# Proteome of human NCI-H292 lung mucoepidermoid carcinoma cells after atezolizumab or a folate-receptor-targeting atezolizumab chimera

NCI-H292 cells, a human lung mucoepidermoid carcinoma line, were left untreated or exposed for 48 hours to 10 nM of either the anti-PD-L1 antibody atezolizumab or FR-Atz. FR-Atz is atezolizumab crosslinked to many folate groups so that it binds folate receptor alpha as well as PD-L1. It is designed to drag PD-L1 from the cell surface into lysosomes for degradation, a lysosome-targeting chimera approach. Comparing it with the plain antibody separates effects of PD-L1 binding from effects of lysosomal routing.

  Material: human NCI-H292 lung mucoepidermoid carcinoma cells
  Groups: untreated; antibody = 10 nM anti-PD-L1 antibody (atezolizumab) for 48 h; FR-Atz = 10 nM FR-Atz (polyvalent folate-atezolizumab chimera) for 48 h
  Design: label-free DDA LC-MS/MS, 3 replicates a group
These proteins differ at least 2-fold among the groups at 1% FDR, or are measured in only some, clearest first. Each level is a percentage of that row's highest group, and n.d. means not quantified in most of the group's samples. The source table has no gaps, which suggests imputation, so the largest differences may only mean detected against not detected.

{"symbol": "EXOC1", "protein name": "Exocyst complex component 1", "untreated": 19, "antibody": 100, "FR-Atz": 92}
{"symbol": "CTSA", "protein name": "Lysosomal protective protein", "untreated": 32, "antibody": 100, "FR-Atz": 87}
{"symbol": "MAN2B1", "protein name": "Lysosomal alpha-mannosidase", "untreated": 100, "antibody": 33, "FR-Atz": 38}
{"symbol": "COX6C", "protein name": "Cytochrome c oxidase subunit 6C", "untreated": 52, "antibody": 100, "FR-Atz": 39}
{"symbol": "GET4", "protein name": "Golgi to ER traffic protein 4 homolog", "untreated": 100, "antibody": 39, "FR-Atz": 47}
{"symbol": "DEK", "protein name": "Protein DEK", "untreated": 40, "antibody": 100, "FR-Atz": 92}
{"symbol": "NTPCR", "protein name": "Cancer-related nucleoside-triphosphatase", "untreated": 49, "antibody": 100, "FR-Atz": 91}
{"symbol": "BROX", "protein name": "BRO1 domain-containing protein BROX", "untreated": 49, "antibody": 100, "FR-Atz": 70}

Very few proteins differ among the three conditions, and they span varied functions: lysosomal enzymes, an exocyst subunit, a cytochrome c oxidase subunit and the chromatin protein DEK. The proteins in each compartment keep nearly the same median level in every group, so the degrader does not broadly disturb lysosomal or other organelle content. With so few differences from a small number of replicates, some of the individual changes may be chance findings.